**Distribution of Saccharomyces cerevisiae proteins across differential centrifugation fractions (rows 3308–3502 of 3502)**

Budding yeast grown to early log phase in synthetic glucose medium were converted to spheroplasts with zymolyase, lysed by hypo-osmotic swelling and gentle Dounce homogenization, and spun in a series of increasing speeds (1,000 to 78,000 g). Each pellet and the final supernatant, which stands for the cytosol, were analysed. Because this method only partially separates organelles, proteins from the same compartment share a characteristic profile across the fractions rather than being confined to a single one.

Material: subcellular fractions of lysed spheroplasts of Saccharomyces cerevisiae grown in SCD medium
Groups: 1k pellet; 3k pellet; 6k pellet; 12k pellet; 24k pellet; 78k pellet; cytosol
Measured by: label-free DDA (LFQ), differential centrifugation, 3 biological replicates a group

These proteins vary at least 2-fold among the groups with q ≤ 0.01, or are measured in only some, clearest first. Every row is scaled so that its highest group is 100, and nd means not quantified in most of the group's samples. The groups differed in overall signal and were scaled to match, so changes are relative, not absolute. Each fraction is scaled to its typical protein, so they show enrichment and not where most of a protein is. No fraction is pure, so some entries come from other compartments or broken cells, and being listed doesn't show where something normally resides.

gene,accession,description,1k pellet,3k pellet,6k pellet,12k pellet,24k pellet,78k pellet,cytosol
YPL247C,Q12523,WD repeat-containing protein YPL247C,nd,35,91,100,72,38,nd
VHS3,Q08438,Phosphopantothenoylcysteine decarboxylase subunit VHS3,100,68,50,40,nd,nd,61
NPC2,Q12408,Phosphatidylglycerol/phosphatidylinositol transfer protein,82,69,100,57,39,nd,87
STP22,P25604,Suppressor protein STP22 of temperature-sensitive alpha-factor receptor and arginine permease,44,43,49,50,40,nd,100
YBL081W,P38180,Uncharacterized protein YBL081W,84,90,73,77,72,100,38
PPM1,Q04081,Leucine carboxyl methyltransferase 1,nd,nd,41,44,49,85,100
HAP2,P06774,Transcriptional activator HAP2,70,100,96,95,86,82,30
YLR352W,Q06479,F-box protein YLR352W,nd,nd,nd,46,100,29,nd
PUS6,P53294,tRNA pseudouridine(31) synthase,87,100,37,nd,nd,nd,nd
SQS1,P53866,Protein SQS1,nd,34,31,33,56,100,30
COA4,Q05809,Cytochrome oxidase assembly factor 4,96,100,41,nd,nd,nd,nd
LRS4,Q04087,Monopolin complex subunit LRS4,37,51,100,53,33,nd,nd
ATG18,P43601,Autophagy-related protein 18,59,51,43,37,42,54,100
POF1,P25576,Nicotinamide mononucleotide adenylyltransferase,88,100,43,51,48,92,66
YAP1,P19880,AP-1-like transcription factor YAP1,64,69,78,89,100,98,38
SNU66,Q12420,66 kDa U4/U6.U5 small nuclear ribonucleoprotein component,49,69,34,33,66,100,85
SAT4,P25333,Serine/threonine-protein kinase HAL4/SAT4,81,70,100,81,63,30,nd
IME4,P41833,N(6)-adenosine-methyltransferase IME4,51,50,50,47,49,nd,100
RAD3,P06839,General transcription and DNA repair factor IIH helicase subunit XPD/RAD3,48,47,72,73,88,100,39
MDM1,Q01846,Structural protein MDM1,59,57,100,28,nd,nd,nd
LDO16,P40219,Lipid droplet organization protein LDO16,100,72,69,36,nd,nd,nd
SUN4,P53616,Probable secreted beta-glucosidase SUN4,60,67,100,58,36,nd,nd
RRD1,P40454,Serine/threonine-protein phosphatase 2A activator 1,26,nd,nd,34,42,nd,100
BAS1,P22035,Myb-like DNA-binding protein BAS1,nd,30,57,100,84,61,nd
MMP1,Q12372,S-methylmethionine permease 1,65,65,100,89,41,nd,nd
BNI4,P53858,Protein BNI4,42,41,78,85,68,100,71
YPL067C,Q02754,Uncharacterized protein YPL067C,nd,nd,27,39,36,nd,100
YOR296W,Q08748,Uncharacterized protein YOR296W,nd,nd,34,61,100,49,nd
RAD7,P06779,DNA repair protein RAD7,47,43,43,47,64,100,39
SEN15,Q04675,tRNA-splicing endonuclease subunit SEN15,100,98,39,nd,nd,nd,45
COA1,P40452,Cytochrome c oxidase assembly factor 1,91,100,41,nd,nd,nd,nd
BUD31,P25337,Pre-mRNA-splicing factor BUD31,36,nd,nd,29,54,100,37
NUT2,Q06213,Mediator of RNA polymerase II transcription subunit 10,72,47,55,68,98,100,38
RRT14,P40470,Regulator of rDNA transcription protein 14,51,38,37,46,72,100,41
GLD1,Q06104,Golgi/endosome-localized DSC protein 1,nd,nd,nd,71,100,35,nd
CIT2,P08679,"Citrate synthase, peroxisomal",93,84,72,88,86,100,49
COQ2,P32378,"4-hydroxybenzoate polyprenyltransferase, mitochondrial",91,100,40,nd,nd,nd,nd
DBR1,P24309,Lariat debranching enzyme,92,87,69,65,70,100,46
YML020W,Q03722,Uncharacterized protein YML020W,70,98,100,69,45,20,nd
POL32,P47110,DNA polymerase delta subunit 3,34,nd,73,100,84,96,46
PAR32,Q12515,Protein PAR32,53,56,80,81,58,100,48
CGR1,P53188,rRNA-processing protein CGR1,38,nd,nd,nd,40,100,nd
LSM7,P53905,LSM complex subunit LSM7,89,95,100,64,54,43,42
EFM3,P47163,Protein-lysine N-methyltransferase EFM3,nd,28,nd,nd,42,nd,100
SYC1,Q08553,Protein SYC1,63,59,45,40,46,100,nd
STE18,P18852,Guanine nucleotide-binding protein subunit gamma,73,74,82,100,69,31,34
TEC1,P18412,Ty transcription activator TEC1,37,nd,nd,nd,nd,100,nd
PEX1,P24004,Peroxisomal ATPase PEX1,71,nd,nd,45,40,nd,100
VAC7,P53950,Vacuolar segregation protein 7,99,65,100,37,nd,nd,nd
YDR132C,Q03900,Uncharacterized protein YDR132C,nd,nd,48,75,100,37,nd
ENV9,Q08651,Probable oxidoreductase ENV9,96,100,90,51,34,nd,nd
DER1,P38307,Degradation in the endoplasmic reticulum protein 1,55,76,100,43,nd,nd,nd
YCH1,P42937,CDC25-like phosphatase YCH1,55,57,51,48,54,71,100
TEM1,P38987,Protein TEM1,46,59,86,85,79,100,nd
RHB1,P25378,GTP-binding protein RHB1,42,59,74,73,54,nd,100
UGA3,P26370,Transcriptional activator protein UGA3,nd,76,63,79,97,100,32
AVT6,P40074,Vacuolar amino acid transporter 6,nd,40,100,39,nd,nd,nd
ESC2,Q06340,Protein ESC2,100,98,35,nd,nd,nd,nd
JLP2,P40206,Protein JLP2,94,78,71,65,73,100,33
POP6,P53218,Ribonucleases P/MRP protein subunit POP6,61,55,51,45,53,100,48
PRP11,Q07350,Pre-mRNA-splicing factor PRP11,43,40,37,49,66,100,55
ENV11,P53246,Late endosome and vacuole interface protein 11,100,96,94,66,82,67,32
RDS3,Q06835,Pre-mRNA-splicing factor RDS3,50,44,48,56,74,100,60
TDA5,Q06417,Uncharacterized oxidoreductase TDA5,89,91,100,41,nd,nd,nd
MTC4,P38335,Maintenance of telomere capping protein 4,94,100,80,47,nd,nd,nd
PHO85,P17157,Cyclin-dependent protein kinase PHO85,47,58,58,77,69,62,100
TFB3,Q03290,RNA polymerase II transcription factor B subunit 3,46,55,64,65,70,100,31
CPD1,P53314,"2',3'-cyclic-nucleotide 3'-phosphodiesterase",nd,45,41,47,49,100,54
ATP19,P81451,"ATP synthase subunit K, mitochondrial",71,100,34,nd,nd,nd,nd
ACE2,P21192,Metallothionein expression activator,94,100,63,37,42,91,nd
CTS2,Q06350,Sporulation-specific chitinase 2,62,44,100,48,34,41,nd
KIN28,P06242,Serine/threonine-protein kinase KIN28,44,41,54,43,62,84,100
RSC2,Q06488,Chromatin structure-remodeling complex subunit RSC2,92,100,74,62,70,44,nd
IFH1,P39520,Protein IFH1,55,nd,40,nd,40,100,48
OGG1,P53397,N-glycosylase/DNA lyase,64,100,45,33,45,72,nd
MRS4,P23500,Mitochondrial RNA-splicing protein MRS4,74,100,31,nd,nd,nd,nd
YDL177C,Q12257,IMPACT family member YDL177C,81,100,47,nd,48,82,nd
YPC1,P38298,Alkaline ceramidase YPC1,86,96,100,46,nd,nd,nd
PTI1,P39927,Protein PTI1,60,44,84,57,56,100,42
IML1,P47170,Vacuolar membrane-associated protein IML1,40,36,81,82,100,99,44
SRB5,P32585,Mediator of RNA polymerase II transcription subunit 18,70,50,36,73,100,78,41
YLR326W,Q06170,Uncharacterized membrane protein YLR326W,89,100,78,69,41,nd,nd
NRT1,Q08485,Nicotinamide riboside transporter 1,55,63,78,100,40,nd,nd
SNU56,Q03782,56 kDa U1 small nuclear ribonucleoprotein component,59,51,44,56,100,57,nd
YJU2,P28320,Splicing factor YJU2,nd,nd,nd,nd,36,100,52
PTP3,P40048,Tyrosine-protein phosphatase 3,nd,56,43,44,59,100,70
YEH1,Q07804,Sterol esterase 1,96,100,49,45,35,nd,nd
SRO9,P25567,RNA-binding protein SRO9,77,67,50,47,51,100,54
PIN3,Q06449,[PSI+] inducibility protein 3,49,48,63,55,38,47,100
YGR126W,P53274,Uncharacterized protein YGR126W,46,48,100,63,34,65,64
ALG8,P40351,"Dolichyl pyrophosphate Glc1Man9GlcNAc2 alpha-1,3-glucosyltransferase",41,48,91,41,35,100,nd
YNL193W,P53870,Uncharacterized protein YNL193W,nd,93,96,42,59,99,100
SLK19,Q08581,Kinetochore protein SLK19,100,57,58,42,39,80,94
SWP82,P43554,SWI/SNF global transcription activator complex subunit SWP82,62,49,51,75,100,74,nd
MBA1,P38300,"Inner membrane mitoribosome receptor MBA1, mitochondrial",91,100,41,nd,nd,nd,nd
SPC98,P53540,Spindle pole body component SPC98,57,nd,100,39,nd,nd,67
LMO1,Q07799,ELMO family protein LMO1,36,52,84,100,99,61,nd
YHR202W,P38887,Uncharacterized protein YHR202W,61,75,100,46,43,nd,49
ECM38,Q05902,Glutathione hydrolase proenzyme,93,74,100,61,42,nd,36
SLY41,P22215,Uncharacterized transporter SLY41,61,84,100,70,86,38,nd
DGR2,P32330,2-deoxy-glucose resistant protein 2,39,42,89,100,34,nd,nd
CET1,O13297,mRNA-capping enzyme subunit beta,85,49,47,45,54,51,100
POA1,P38218,ADP-ribose 1''-phosphate phosphatase,nd,nd,nd,38,nd,nd,100
BUD7,Q08754,Bud site selection protein 7,nd,41,51,52,53,nd,100
RXT3,Q07458,Transcriptional regulatory protein RXT3,50,52,72,65,100,61,39
YPR127W,Q06494,Putative pyridoxal reductase,70,100,44,59,36,nd,98
CLP1,Q08685,mRNA cleavage and polyadenylation factor CLP1,57,69,100,75,68,44,52
RKM2,Q03942,Ribosomal lysine N-methyltransferase 2,89,70,36,nd,nd,nd,100
QDR3,P38227,Quinidine resistance protein 3,74,100,85,46,35,nd,nd
STE7,P06784,Serine/threonine-protein kinase STE7,nd,nd,55,38,56,100,57
BUD8,P41698,Bud site selection protein 8,100,88,61,40,nd,nd,nd
PRP4,P20053,U4/U6 small nuclear ribonucleoprotein PRP4,79,50,43,50,52,nd,100
PEX3,P28795,Peroxisomal biogenesis factor 3,100,71,52,64,39,nd,nd
PLB3,Q08108,Lysophospholipase 3,nd,nd,44,94,100,nd,nd
VID27,P40157,Vacuolar import and degradation protein 27,100,73,63,48,46,55,92
RUB1,Q03919,NEDD8-like protein RUB1,44,56,45,67,64,73,100
SEC9,P40357,Protein transport protein SEC9,70,61,84,100,54,58,49
ECM27,P47144,Protein ECM27,nd,nd,46,60,100,40,nd
BIG1,P38813,Protein BIG1,70,86,100,43,nd,nd,nd
AIM3,P38266,Altered inheritance of mitochondria protein 3,48,56,49,75,61,100,35
SHE2,P36068,SWI5-dependent HO expression protein 2,65,67,92,100,95,65,36
CCL1,P37366,Cyclin CCL1,65,48,57,57,76,100,53
BRR6,P53062,Nucleus export protein BRR6,65,83,100,38,nd,nd,nd
CDD1,Q06549,Cytidine deaminase,nd,nd,nd,43,nd,nd,100
BOP3,P53958,Protein BOP3,nd,nd,38,44,49,100,nd
BET1,P22804,Protein transport protein BET1,69,77,83,88,100,50,nd
ATG22,P25568,Autophagy-related protein 22,nd,41,100,50,nd,nd,nd
SML1,Q04964,Ribonucleotide reductase inhibitor protein SML1,nd,nd,56,42,47,nd,100
MPO1,P25338,2-hydroxy-palmitic acid dioxygenase MPO1,50,81,100,43,nd,nd,nd
LST7,P53237,Protein LST7,42,51,100,86,62,60,nd
SLF1,Q12034,Protein SLF1,73,63,48,49,57,100,46
ZRT2,Q12436,Zinc-regulated transporter 2,53,46,85,100,73,nd,nd
RTG3,P38165,Retrograde regulation protein 3,78,85,93,100,87,61,38
JSN1,P47135,Protein JSN1,68,78,100,84,68,41,47
SNT309,Q06091,Pre-mRNA-splicing factor SNT309,nd,nd,41,58,91,100,nd
NTC20,P38302,Pre-mRNA-splicing factor NTC20,nd,48,46,55,95,100,46
ISW2,Q08773,ISWI chromatin-remodeling complex ATPase ISW2,92,100,86,68,79,41,49
ELF1,P36053,Transcription elongation factor 1,69,65,48,51,71,93,100
SFI1,Q12369,Protein SFI1,76,nd,49,nd,nd,nd,100
OPY2,Q06810,Protein OPY2,59,48,100,81,58,nd,nd
LTE1,P07866,Guanine nucleotide exchange factor LTE1,100,73,42,49,nd,nd,nd
DGA1,Q08650,Diacylglycerol O-acyltransferase 1,59,67,100,50,nd,nd,nd
SPC25,P40014,Kinetochore protein SPC25,77,47,nd,38,nd,100,85
CDC40,P40968,Pre-mRNA-processing factor 17,nd,nd,nd,46,58,100,68
THP2,O13539,THO complex subunit THP2,66,58,54,57,85,100,47
PTC1,P35182,Protein phosphatase 2C homolog 1,41,40,43,44,nd,nd,100
UBX6,P47049,UBX domain-containing protein 6,41,nd,42,65,100,58,nd
AVT5,P38176,Vacuolar amino acid transporter 5,nd,nd,nd,82,100,45,nd
HIR1,P32479,Protein HIR1,53,46,79,77,100,85,nd
SPT4,P32914,Transcription elongation factor SPT4,98,49,52,50,73,100,88
ICT1,Q12385,1-acylglycerol-3-phosphate O-acyltransferase ICT1,87,100,64,49,nd,nd,nd
HOS1,Q12214,Histone deacetylase HOS1,nd,nd,49,70,100,nd,nd
TY2B-OR1,Q12113,Transposon Ty2-OR1 Gag-Pol polyprotein,52,46,53,81,100,49,nd
SLO1,Q3E784,SCOCO-like protein 1,nd,nd,49,42,83,100,82
SDH4,P37298,"Succinate dehydrogenase [ubiquinone] cytochrome b small subunit, mitochondrial",84,100,43,nd,nd,nd,nd
PUF2,Q12221,mRNA-binding protein PUF2,94,91,98,100,50,45,nd
BOR1,P53838,Boron transporter 1,72,71,100,88,42,nd,nd
ORC2,P32833,Origin recognition complex subunit 2,51,44,100,89,85,80,nd
POP7,P38291,Ribonucleases P/MRP protein subunit POP7,63,nd,45,82,69,100,63
TGL1,P34163,Sterol esterase TGL1,100,90,69,58,49,nd,nd
GGA1,Q06336,ADP-ribosylation factor-binding protein GGA1,nd,nd,nd,42,47,52,100
TFC1,P32367,Transcription factor tau 95 kDa subunit,96,84,94,87,100,95,43
OPT1,P40897,Oligopeptide transporter 1,44,56,89,100,55,nd,nd
NMA2,P53204,Nicotinamide/nicotinic acid mononucleotide adenylyltransferase 2,56,52,50,74,74,100,69
CDC15,P27636,Cell division control protein 15,nd,nd,54,100,94,48,nd
UBC12,P52491,NEDD8-conjugating enzyme UBC12,nd,nd,44,nd,nd,nd,100
SCP1,Q08873,Transgelin,93,79,79,46,64,71,100
NNF1,P47149,Kinetochore-associated protein NNF1,95,nd,46,44,63,84,100
PPZ2,P33329,Serine/threonine-protein phosphatase PP-Z2,92,100,83,72,49,50,nd
WTM2,Q12206,Transcriptional modulator WTM2,63,50,nd,nd,nd,nd,100
AIM4,P38305,Altered inheritance of mitochondria protein 4,nd,nd,nd,nd,nd,100,50
TOM1,Q03280,E3 ubiquitin-protein ligase TOM1,100,73,81,78,86,49,80
RNH70,P53331,RNA exonuclease 1,47,67,59,58,66,100,70
RNH203,Q12338,Ribonuclease H2 subunit C,62,nd,nd,45,62,100,86
MTW1,P39731,Kinetochore-associated protein MTW1,nd,49,nd,nd,nd,nd,100
STE5,P32917,Protein STE5,97,59,89,100,63,49,80
YJL193W,P39542,Uncharacterized transporter YJL193W,77,87,87,100,86,49,nd
PGS1,P25578,CDP-diacylglycerol--glycerol-3-phosphate 3-phosphatidyltransferase,73,100,50,nd,nd,nd,nd
DAD2,P36162,DASH complex subunit DAD2,48,nd,nd,nd,nd,100,nd
YRO2,P38079,Protein YRO2,91,100,99,58,nd,nd,nd
RIF1,P29539,Telomere length regulator protein RIF1,71,70,100,92,99,81,50
VID30,P53076,GID complex subunit 1,62,49,60,61,74,52,100
MED11,Q99278,Mediator of RNA polymerase II transcription subunit 11,75,74,70,89,99,100,50
PKH3,Q03306,Serine/threonine-protein kinase PKH3,78,64,69,49,63,100,nd
INO4,P13902,Protein INO4,37,47,50,56,100,56,nd
SAS3,P34218,Histone acetyltransferase SAS3,42,44,36,100,18,31,nd
TY1B-LR3,P0C2I6,Transposon Ty1-LR3 Gag-Pol polyprotein,72,74,62,92,100,59,nd
PDC5,P16467,Pyruvate decarboxylase isozyme 2,79,nd,nd,41,55,nd,100
ENB1,Q08299,Siderophore iron transporter ENB1,38,81,100,45,nd,nd,nd
RPH1,P39956,DNA damage-responsive transcriptional repressor RPH1,54,45,54,89,100,62,nd
SPT10,P35208,Protein SPT10,70,100,68,70,83,94,nd
NSI1,Q12457,RNA polymerase I termination factor,72,63,100,81,88,98,nd
THI20,Q08224,Hydroxymethylpyrimidine/phosphomethylpyrimidine kinase THI20,nd,nd,nd,nd,nd,nd,100
BIR1,P47134,Chromosomal passenger complex protein BIR1,nd,nd,nd,nd,nd,100,nd
POC4,Q12245,Proteasome chaperone 4,nd,nd,nd,nd,nd,nd,100